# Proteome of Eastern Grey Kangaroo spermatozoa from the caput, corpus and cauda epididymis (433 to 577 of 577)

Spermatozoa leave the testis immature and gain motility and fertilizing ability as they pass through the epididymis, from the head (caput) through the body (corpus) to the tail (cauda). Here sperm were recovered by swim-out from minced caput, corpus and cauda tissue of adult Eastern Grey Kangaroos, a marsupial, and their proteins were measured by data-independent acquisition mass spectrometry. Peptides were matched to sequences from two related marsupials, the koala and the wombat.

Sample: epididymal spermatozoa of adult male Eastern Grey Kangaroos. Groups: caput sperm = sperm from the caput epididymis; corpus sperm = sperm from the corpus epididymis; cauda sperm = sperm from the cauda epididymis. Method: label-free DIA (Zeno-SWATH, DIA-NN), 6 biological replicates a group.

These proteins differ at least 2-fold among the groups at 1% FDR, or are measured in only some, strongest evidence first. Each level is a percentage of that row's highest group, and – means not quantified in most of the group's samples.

Spectrin alpha chain, non-erythrocytic 1 (SPTAN1) [A0A6P5IGJ9] from Phascolarctos cinereus: caput sperm = 100, corpus sperm = 88, cauda sperm = 45; D-2-hydroxyglutarate dehydrogenase, mitochondrial (D2HGDH) [A0A4X2M329] from Vombatus ursinus: caput sperm = 100, corpus sperm = 80, cauda sperm = 48; N-acyl-phosphatidylethanolamine-hydrolyzing phospholipase D (NAPEPLD) [A0A6P5K5D5] from Phascolarctos cinereus: caput sperm = 43, corpus sperm = 55, cauda sperm = 100; Stabilizer of axonemal microtubules 1 (SAXO1) [A0A6P5LI90] from Phascolarctos cinereus: caput sperm = 48, corpus sperm = 52, cauda sperm = 100; Ubiquitin carboxyl-terminal hydrolase (UCHL1) [A0A6P5KPM0] from Phascolarctos cinereus: caput sperm = 43, corpus sperm = 50, cauda sperm = 100; Xaa-Arg dipeptidase (PM20D2) [A0A6P5I9X7] from Phascolarctos cinereus: caput sperm = 46, corpus sperm = 84, cauda sperm = 100; Large ribosomal subunit protein uL13 (RPL13A) [A0A6P5LKY8] from Phascolarctos cinereus: caput sperm = 100, corpus sperm = 86, cauda sperm = 41; Myosin light chain 9 (MYL9) [A0A4X2LTZ7] from Vombatus ursinus: caput sperm = 100, corpus sperm = 92, cauda sperm = 43; Carnosine N-methyltransferase (CARNMT1) [A0A6P5M364] from Phascolarctos cinereus: caput sperm = 32, corpus sperm = 75, cauda sperm = 100; NAD(P)H-hydrate epimerase (NAXE) [A0A4X2L441] from Vombatus ursinus: caput sperm = 50, corpus sperm = 50, cauda sperm = 100; Phosphatidylinositol transfer protein beta isoform (PITPNB) [A0A4X2KU35] from Vombatus ursinus: caput sperm = 44, corpus sperm = 50, cauda sperm = 100; Sidoreflexin (LOC114031154) [A0A4X2LAF4] from Vombatus ursinus: caput sperm = 47, corpus sperm = 57, cauda sperm = 100; Protein-serine/threonine kinase (BCKDK) [A0A4X2LDM3] from Vombatus ursinus: caput sperm = 100, corpus sperm = 60, cauda sperm = 48; Rab GDP dissociation inhibitor (GDI2) [A0A6P5J7H3] from Phascolarctos cinereus: caput sperm = 100, corpus sperm = 85, cauda sperm = 48; Integrin beta (ITGB1) [A0A4X2MA81] from Vombatus ursinus: caput sperm = 100, corpus sperm = 51, cauda sperm = 43; ATP-dependent 6-phosphofructokinase (PFKL) [A0A6P5JMY9] from Phascolarctos cinereus: caput sperm = 53, corpus sperm = 100, cauda sperm = 43; Mannose-1-phosphate guanylyltransferase catalytic subunit beta (GMPPB) [A0A6P5LDQ7] from Phascolarctos cinereus: caput sperm = 100, corpus sperm = 74, cauda sperm = 46; Ubiquitin-like modifier-activating enzyme 1 (UBA1) [A0A4X2L821] from Vombatus ursinus: caput sperm = 42, corpus sperm = 70, cauda sperm = 100; Transmembrane emp24 domain-containing protein 7 (TMED7) [A0A4X2KVZ1] from Vombatus ursinus: caput sperm = 100, corpus sperm = 51, cauda sperm = 50; 60S ribosomal protein L18a (RPL18A) [A0A6P5M8I6] from Phascolarctos cinereus: caput sperm = 100, corpus sperm = 97, cauda sperm = 45; Proteasome activator complex subunit 4 (PSME4) [A0A6P5L126] from Phascolarctos cinereus: caput sperm = 49, corpus sperm = 62, cauda sperm = 100; Acidic leucine-rich nuclear phosphoprotein 32 family member (ANP32E) [A0A6P5LNM2] from Phascolarctos cinereus: caput sperm = 98, corpus sperm = 100, cauda sperm = 47; Nucleosome assembly protein 1-like 1 isoform X1 (NAP1L1) [A0A6P5IQX3] from Phascolarctos cinereus: caput sperm = 86, corpus sperm = 100, cauda sperm = 47; D-dopachrome decarboxylase (DDT) [A0A6P5JGJ2] from Phascolarctos cinereus: caput sperm = 44, corpus sperm = 64, cauda sperm = 100; cAMP-dependent protein kinase catalytic subunit alpha (LOC110199822) [A0A6P5JHA1] from Phascolarctos cinereus: caput sperm = 48, corpus sperm = 100, cauda sperm = 63; Eukaryotic translation initiation factor 3 subunit D (EIF3D) [A0A4X2K8P0] from Vombatus ursinus: caput sperm = 90, corpus sperm = 100, cauda sperm = 50; Large ribosomal subunit protein uL6 (RPL9) [A0A6P5KSX0] from Phascolarctos cinereus: caput sperm = 100, corpus sperm = 80, cauda sperm = 45; Solute carrier family 46 member 2 (SLC46A2) [A0A4X2K6Y1] from Vombatus ursinus: caput sperm = 100, corpus sperm = 72, cauda sperm = 40; palmitoyl-CoA hydrolase (ACOT7) [A0A6P5J9B3] from Phascolarctos cinereus: caput sperm = 100, corpus sperm = 49, cauda sperm = 61; Carnosine N-methyltransferase (CARNMT1) [A0A4X2LPF4] from Vombatus ursinus: caput sperm = 28, corpus sperm = 69, cauda sperm = 100.
N-fatty-acyl-amino acid synthase/hydrolase PM20D1 (PM20D1) [A0A6P5LKD6] from Phascolarctos cinereus: caput sperm = 42, corpus sperm = 52, cauda sperm = 100; Small ribosomal subunit protein uS3 (RPS3) [A0A6P5KKS3] from Phascolarctos cinereus: caput sperm = 100, corpus sperm = 92, cauda sperm = 49; Gamma-glutamylaminecyclotransferase (GGACT) [A0A6P5ILH1] from Phascolarctos cinereus: caput sperm = 54, corpus sperm = 48, cauda sperm = 100; Small ribosomal subunit protein uS7 (RPS5) [A0A4X2KW84] from Vombatus ursinus: caput sperm = 81, corpus sperm = 100, cauda sperm = 44; Regulator of microtubule dynamics protein 1 (RMDN1) [A0A4X2KBR4] from Vombatus ursinus: caput sperm = 48, corpus sperm = 59, cauda sperm = 100; CD166 antigen (ALCAM) [A0A6P5LFV0] from Phascolarctos cinereus: caput sperm = 49, corpus sperm = 100, cauda sperm = 46; Coiled-coil domain-containing protein 189 isoform X1 (CCDC189) [A0A6P5M3D5] from Phascolarctos cinereus: caput sperm = 49, corpus sperm = 54, cauda sperm = 100; Globin domain-containing protein (LOC114042271) [A0A4X2KFB3] from Vombatus ursinus: caput sperm = 59, corpus sperm = 35, cauda sperm = 100; Phosphoglucomutase-1 (PGM1) [A0A6P5KSJ8] from Phascolarctos cinereus: caput sperm = 62, corpus sperm = 100, cauda sperm = 45; A-kinase anchor 110kDa C-terminal domain-containing protein (LOC114040579) [A0A4X2M104] from Vombatus ursinus: caput sperm = 100, corpus sperm = 35, cauda sperm = 35; Outer mitochondrial transmembrane helix translocase (ATAD1) [A0A4X2K701] from Vombatus ursinus: caput sperm = 49, corpus sperm = 75, cauda sperm = 100; Sperm surface protein Sp17 (SPA17) [A0A6P5LHR4] from Phascolarctos cinereus: caput sperm = 45, corpus sperm = 52, cauda sperm = 100; Dynein light chain roadblock (DYNLRB2) [A0A4X2JV84] from Vombatus ursinus: caput sperm = 49, corpus sperm = 74, cauda sperm = 100; aldose reductase (AKR1B1) [A0A6P5LK20] from Phascolarctos cinereus: caput sperm = 46, corpus sperm = 67, cauda sperm = 100; Glyceraldehyde-3-phosphate dehydrogenase (GAPDHS) [A0A6P5JI68] from Phascolarctos cinereus: caput sperm = 42, corpus sperm = 55, cauda sperm = 100; Complement component 1 Q subcomponent-binding protein, mitochondrial (C1QBP) [A0A4X2MF69] from Vombatus ursinus: caput sperm = 78, corpus sperm = 46, cauda sperm = 100; 60S ribosomal protein L18 (RPL18) [A0A6P5LRD9] from Phascolarctos cinereus: caput sperm = 100, corpus sperm = 85, cauda sperm = 41; Cadherin-1 (CDH1) [A0A6P5KJF4] from Phascolarctos cinereus: caput sperm = 68, corpus sperm = 100, cauda sperm = 46; Glutaredoxin-related protein 5, mitochondrial (GLRX5) [A0A4X2KMG7] from Vombatus ursinus: caput sperm = 72, corpus sperm = 48, cauda sperm = 100; Mitochondrial fission 1 protein (FIS1) [A0A4X2JWP8] from Vombatus ursinus: caput sperm = 78, corpus sperm = 100, cauda sperm = 46; Large ribosomal subunit protein eL22 (RPL22) [A0A6P5JIB1] from Phascolarctos cinereus: caput sperm = 100, corpus sperm = 83, cauda sperm = 49; Peroxiredoxin 6 (PRDX6) [A0A4X2K5M5] from Vombatus ursinus: caput sperm = 41, corpus sperm = 96, cauda sperm = 100; Peroxiredoxin-6 (PRDX6) [A0A6P5J571] from Phascolarctos cinereus: caput sperm = 44, corpus sperm = 100, cauda sperm = 99; NAD(P) transhydrogenase, mitochondrial (NNT) [A0A4X2JMY6] from Vombatus ursinus: caput sperm = 100, corpus sperm = 49, cauda sperm = 62; aldehyde oxidase (AOX1) [A0A6P5K5I4] from Phascolarctos cinereus: caput sperm = 100, corpus sperm = 77, cauda sperm = 40; Methylmalonyl-CoA mutase, mitochondrial (MUT) [A0A6P5KY56] from Phascolarctos cinereus: caput sperm = 100, corpus sperm = 61, cauda sperm = 47; Coiled-coil domain containing 105 (TEKTL1) [A0A4X2M8G1] from Vombatus ursinus: caput sperm = 43, corpus sperm = 60, cauda sperm = 100; Dipeptidyl peptidase 4 (DPP4) [A0A4X2M2J4] from Vombatus ursinus: caput sperm = 56, corpus sperm = 100, cauda sperm = 46; SEC61 translocon subunit alpha 1 (SEC61A1) [A0A4X2L9A8] from Vombatus ursinus: caput sperm = 100, corpus sperm = 75, cauda sperm = 49; Myosin-11 (MYH11) [A0A4X2KHN9] from Vombatus ursinus: caput sperm = 100, corpus sperm = 83, cauda sperm = 41.
LOW QUALITY PROTEIN: A-kinase anchor protein 4 (AKAP4) [A0A6P5JMM0] from Phascolarctos cinereus: caput sperm = 100, corpus sperm = 37, cauda sperm = 33; Uncharacterized protein C12orf60 homolog (LOC110213757) [A0A6P5L2M4] from Phascolarctos cinereus: caput sperm = 100, corpus sperm = 45, cauda sperm = 36; Hsp90 co-chaperone Cdc37 (CDC37) [A0A4X2M8T9] from Vombatus ursinus: caput sperm = 100, corpus sperm = 85, cauda sperm = 49; Vimentin (VIM) [A0A6P5IK73] from Phascolarctos cinereus: caput sperm = 100, corpus sperm = 68, cauda sperm = 39; 60S ribosomal protein L10 (RPL10) [A0A6P5JD62] from Phascolarctos cinereus: caput sperm = 88, corpus sperm = 100, cauda sperm = 44; ER membrane protein complex subunit 2 (EMC2) [A0A4X2KN23] from Vombatus ursinus: caput sperm = 100, corpus sperm = 72, cauda sperm = 49; N-acyl-phosphatidylethanolamine-hydrolyzing phospholipase D (NAPEPLD) [A0A4X2L4M1] from Vombatus ursinus: caput sperm = 45, corpus sperm = 49, cauda sperm = 100; Alpha-2-macroglobulin receptor-associated protein (LRPAP1) [A0A6P5KQ51] from Phascolarctos cinereus: caput sperm = 100, corpus sperm = 42, cauda sperm = 81; Ropporin-1A (ROPN1) [A0A6P5K8E9] from Phascolarctos cinereus: caput sperm = 44, corpus sperm = 47, cauda sperm = 100; Threonine synthase-like 1 isoform X2 (THNSL1) [A0A6P5JRE1] from Phascolarctos cinereus: caput sperm = 79, corpus sperm = 49, cauda sperm = 100; Ras-related protein Rab-2A (RAB2A) [A0A6P5LZD5] from Phascolarctos cinereus: caput sperm = 48, corpus sperm = 49, cauda sperm = 100; Neutral alpha-glucosidase AB (GANAB) [A0A6P5IPP6] from Phascolarctos cinereus: caput sperm = 100, corpus sperm = 97, cauda sperm = 47; Glucosidase 2 subunit beta (PRKCSH) [A0A4X2L2V0] from Vombatus ursinus: caput sperm = 100, corpus sperm = 96, cauda sperm = 47; Hydroxyacyl-coenzyme A dehydrogenase, mitochondrial (HADH) [A0A4X2K6B6] from Vombatus ursinus: caput sperm = 47, corpus sperm = 75, cauda sperm = 100; Heterogeneous nuclear ribonucleoprotein D0 (HNRNPD) [A0A6P5KET0] from Phascolarctos cinereus: caput sperm = 100, corpus sperm = 83, cauda sperm = 46; Spectrin alpha chain, non-erythrocytic 1 (SPTAN1) [A0A4X2LAN3] from Vombatus ursinus: caput sperm = 100, corpus sperm = 81, cauda sperm = 50; Spliceosome associated factor 3, U4/U6 recycling protein (SART3) [A0A6P5LYL3] from Phascolarctos cinereus: caput sperm = 100, corpus sperm = 76, cauda sperm = 49; Large ribosomal subunit protein uL4 (RPL4) [A0A4X2LP87] from Vombatus ursinus: caput sperm = 100, corpus sperm = 100, cauda sperm = 44; Large ribosomal subunit protein eL33 (RPL35A) [A0A6P5KA45] from Phascolarctos cinereus: caput sperm = 100, corpus sperm = 99, cauda sperm = 44; Prolactin regulatory element-binding protein (PREB) [A0A4X2LT64] from Vombatus ursinus: caput sperm = 100, corpus sperm = 83, cauda sperm = 47; Annexin (ANXA2) [A0A6P5ITE0] from Phascolarctos cinereus: caput sperm = 100, corpus sperm = 61, cauda sperm = 44; EH domain-containing protein 1 (EHD1) [A0A6P5IXG2] from Phascolarctos cinereus: caput sperm = 100, corpus sperm = 53, cauda sperm = 48; Amine oxidase (MAOB) [A0A4X2JVZ1] from Vombatus ursinus: caput sperm = 74, corpus sperm = 49, cauda sperm = 100; Small ribosomal subunit protein uS10 (RPS20) [A0A6P5LZJ0] from Phascolarctos cinereus: caput sperm = 93, corpus sperm = 100, cauda sperm = 48; RNA-binding motif protein, X chromosome isoform X2 (RBMX) [A0A6P5J8J9] from Phascolarctos cinereus: caput sperm = 100, corpus sperm = 62, cauda sperm = 43; Peptidyl-prolyl cis-trans isomerase (PIN1) [A0A4X2M4F6] from Vombatus ursinus: caput sperm = 100, corpus sperm = 80, cauda sperm = 49; Methanethiol oxidase (SELENBP1) [A0A6P5LQM4] from Phascolarctos cinereus: caput sperm = 37, corpus sperm = 100, cauda sperm = 46; Protein transport protein Sec61 subunit beta (SEC61B) [A0A6P5KZ01] from Phascolarctos cinereus: caput sperm = 100, corpus sperm = 94, cauda sperm = 49; Non-selective voltage-gated ion channel VDAC3 (VDAC3) [A0A6P5IWB3] from Phascolarctos cinereus: caput sperm = 100, corpus sperm = 44, cauda sperm = 58; 40S ribosomal protein S27 (RPS27L) [A0A6P5IQI8] from Phascolarctos cinereus: caput sperm = 87, corpus sperm = 100, cauda sperm = 49.
DDAH family member 2, ADMA-independent (DDAH2) [A0A4X2JZF8] from Vombatus ursinus: caput sperm = 100, corpus sperm = 75, cauda sperm = 49; Estradiol 17-beta-dehydrogenase 11 (HSD17B11) [A0A6P5KEM1] from Phascolarctos cinereus: caput sperm = 47, corpus sperm = 100, cauda sperm = 48; Very-long-chain (3R)-3-hydroxyacyl-CoA dehydratase (HACD3) [A0A4X2LMM4] from Vombatus ursinus: caput sperm = 46, corpus sperm = 100, cauda sperm = 97; Activated RNA polymerase II transcriptional coactivator p15 (SUB1) [A0A4X2K8E7] from Vombatus ursinus: caput sperm = 100, corpus sperm = 71, cauda sperm = 49; Mitochondrial carrier homolog 2 (MTCH2) [A0A4X2KU09] from Vombatus ursinus: caput sperm = 100, corpus sperm = 44, cauda sperm = 64; D-3-phosphoglycerate dehydrogenase (LOC110219689) [A0A6P5LKW7] from Phascolarctos cinereus: caput sperm = 100, corpus sperm = 81, cauda sperm = 40; Aminopeptidase (ERAP1) [A0A4X2KH17] from Vombatus ursinus: caput sperm = 97, corpus sperm = 100, cauda sperm = 50; LYR motif-containing protein 2 (LYRM2) [A0A6P5IBV4] from Phascolarctos cinereus: caput sperm = 48, corpus sperm = 47, cauda sperm = 100; Alpha-galactosidase (GLA) [A0A4X2K0R6] from Vombatus ursinus: caput sperm = 52, corpus sperm = 100, cauda sperm = 47; U8 snoRNA-decapping enzyme (NUDT16) [A0A6P5JF50] from Phascolarctos cinereus: caput sperm = 100, corpus sperm = 75, cauda sperm = 45; Serine/arginine-rich splicing factor 1 (SRSF1) [A0A4X2KZ74] from Vombatus ursinus: caput sperm = 100, corpus sperm = 91, cauda sperm = 49; Nucleobindin-1 (NUCB1) [A0A6P5LLT2] from Phascolarctos cinereus: caput sperm = 100, corpus sperm = 47, cauda sperm = 60; Betaine--homocysteine S-methyltransferase 1 (LOC110216636) [A0A6P5L779] from Phascolarctos cinereus: caput sperm = 44, corpus sperm = 56, cauda sperm = 100; 28S ribosomal protein S36, mitochondrial isoform X1 (MRPS36) [A0A6P5LF19] from Phascolarctos cinereus: caput sperm = 50, corpus sperm = 53, cauda sperm = 100; Large ribosomal subunit protein uL15 (RPL27A) [A0A6P5LNX9] from Phascolarctos cinereus: caput sperm = 94, corpus sperm = 100, cauda sperm = 50; Annexin A2 (A0A4X2KG59) from Vombatus ursinus: caput sperm = 100, corpus sperm = 59, cauda sperm = 49; Large ribosomal subunit protein eL6 (RPL6) [A0A4X2K6J7] from Vombatus ursinus: caput sperm = 100, corpus sperm = 92, cauda sperm = 46; glutathione transferase (LOC110213584) [A0A6P5KV27] from Phascolarctos cinereus: caput sperm = 88, corpus sperm = 100, cauda sperm = 44; Golgi-associated PDZ and coiled-coil motif-containing protein (GOPC) [A0A4X2M7L7] from Vombatus ursinus: caput sperm = 81, corpus sperm = 100, cauda sperm = 50; Myeloid derived growth factor (MYDGF) [A0A4X2MDY9] from Vombatus ursinus: caput sperm = 100, corpus sperm = 85, cauda sperm = 50; Carboxylic ester hydrolase (LOC110210450) [A0A6P5KHH9] from Phascolarctos cinereus: caput sperm = 100, corpus sperm = 93, cauda sperm = 45; Small ribosomal subunit protein uS9 (RPS16) [A0A6P5JHX1] from Phascolarctos cinereus: caput sperm = 88, corpus sperm = 100, cauda sperm = 48; Uncharacterized protein LOC110220559 (LOC110220559) [A0A6P5LPI1] from Phascolarctos cinereus: caput sperm = 73, corpus sperm = 50, cauda sperm = 100; Spermidine synthase (SRM) [A0A4X2MAI4] from Vombatus ursinus: caput sperm = 48, corpus sperm = 100, cauda sperm = 60; Mitochondrial potassium channel ATP-binding subunit (ABCB8) [A0A6P5JGZ6] from Phascolarctos cinereus: caput sperm = 100, corpus sperm = 49, cauda sperm = 56; Syntaxin-7 (LOC114029390) [A0A4X2LZF5] from Vombatus ursinus: caput sperm = 43, corpus sperm = 79, cauda sperm = 100; Cathepsin B (CTSB) [A0A4X2KER1] from Vombatus ursinus: caput sperm = 94, corpus sperm = 100, cauda sperm = 48; Large ribosomal subunit protein eL14 (RPL14) [A0A6P5KWK0] from Phascolarctos cinereus: caput sperm = 100, corpus sperm = 89, cauda sperm = 48; Solute carrier family 25 member 3 (SLC25A3) [A0A4X2MD67] from Vombatus ursinus: caput sperm = 63, corpus sperm = 49, cauda sperm = 100; Annexin (ANXA13) [A0A4X2LBU8] from Vombatus ursinus: caput sperm = 92, corpus sperm = 100, cauda sperm = 49.
Peroxiredoxin-2 (PRDX2) [A0A4X2L5D4] from Vombatus ursinus: caput sperm = 69, corpus sperm = 39, cauda sperm = 100; Large ribosomal subunit protein uL29 (RPL35) [A0A6P5IME9] from Phascolarctos cinereus: caput sperm = 100, corpus sperm = 95, cauda sperm = 48; Cystathionine beta-synthase (CBS) [A0A6P5JEL4] from Phascolarctos cinereus: caput sperm = 42, corpus sperm = 100, cauda sperm = 75; Platelet-activating factor acetylhydrolase IB subunit alpha1 (PAFAH1B3) [A0A4X2KKT9] from Vombatus ursinus: caput sperm = 100, corpus sperm = 70, cauda sperm = 50; Ras GTPase-activating-like protein IQGAP1 (IQGAP1) [A0A6P5L0S6] from Phascolarctos cinereus: caput sperm = 45, corpus sperm = 100, cauda sperm = 63; aldehyde dehydrogenase (NAD(+)) (LOC110223863) [A0A6P5M5S9] from Phascolarctos cinereus: caput sperm = 50, corpus sperm = 43, cauda sperm = 100; Alpha-1-antichymotrypsin-like isoform X1 (LOC110220942) [A0A6P5LR16] from Phascolarctos cinereus: caput sperm = 46, corpus sperm = 84, cauda sperm = 100; Large ribosomal subunit protein uL23 (RPL23A) [A0A6P5IJP7] from Phascolarctos cinereus: caput sperm = 100, corpus sperm = 83, cauda sperm = 49; peptidylprolyl isomerase (LOC114029996) [A0A4X2KS85] from Vombatus ursinus: caput sperm = 100, corpus sperm = 74, cauda sperm = 50; Ribosomal protein L19 (RPL19) [A0A4X2KFV6] from Vombatus ursinus: caput sperm = 100, corpus sperm = 87, cauda sperm = 46; Glutathione S-transferase (LOC110218243) [A0A6P5LL17] from Phascolarctos cinereus: caput sperm = 100, corpus sperm = 54, cauda sperm = 49; Creatine kinase B-type (CKB) [A0A4X2KAP9] from Vombatus ursinus: caput sperm = 46, corpus sperm = 64, cauda sperm = 100; DCN1-like protein (DCUN1D1) [A0A4X2KT49] from Vombatus ursinus: caput sperm = 50, corpus sperm = 78, cauda sperm = 100; Biliverdin reductase B (BLVRB) [A0A4X2LXL6] from Vombatus ursinus: caput sperm = 62, corpus sperm = 47, cauda sperm = 100; LOW QUALITY PROTEIN: speriolin (SPATC1) [A0A6P5L142] from Phascolarctos cinereus: caput sperm = 46, corpus sperm = 61, cauda sperm = 100; Thy-1 membrane glycoprotein (THY1) [A0A4X2JXA9] from Vombatus ursinus: caput sperm = 100, corpus sperm = 53, cauda sperm = 43; Serpin domain-containing protein (LOC114038963) [A0A4X2KHR9] from Vombatus ursinus: caput sperm = 48, corpus sperm = 84, cauda sperm = 100; Microtubule-associated protein (MAP4) [A0A4X2L5E1] from Vombatus ursinus: caput sperm = 64, corpus sperm = 100, cauda sperm = 50; Small ribosomal subunit protein eS28 (RPS28) [A0A6P5JRY9] from Phascolarctos cinereus: caput sperm = 84, corpus sperm = 100, cauda sperm = 50; Heterogeneous nuclear ribonucleoprotein A3 (HNRNPA3) [A0A6P5KR47] from Phascolarctos cinereus: caput sperm = 100, corpus sperm = 71, cauda sperm = 49; Synaptogyrin (SYNGR2) [A0A4X2KWD0] from Vombatus ursinus: caput sperm = 49, corpus sperm = 77, cauda sperm = 100; Lumican (LUM) [A0A4X2LEE5] from Vombatus ursinus: caput sperm = 100, corpus sperm = 55, cauda sperm = 46; Zinc ribbon domain containing 2 (ZNRD2) [A0A4X2JYS4] from Vombatus ursinus: caput sperm = 100, corpus sperm = 58, cauda sperm = 47; Alpha-galactosidase (NAGA) [A0A4X2JUF5] from Vombatus ursinus: caput sperm = 100, corpus sperm = 76, cauda sperm = 49; Maestro heat-like repeat-containing protein family member 2B isoform X1 (MROH2B) [A0A6P5L1A1] from Phascolarctos cinereus: caput sperm = 48, corpus sperm = 100, cauda sperm = 60.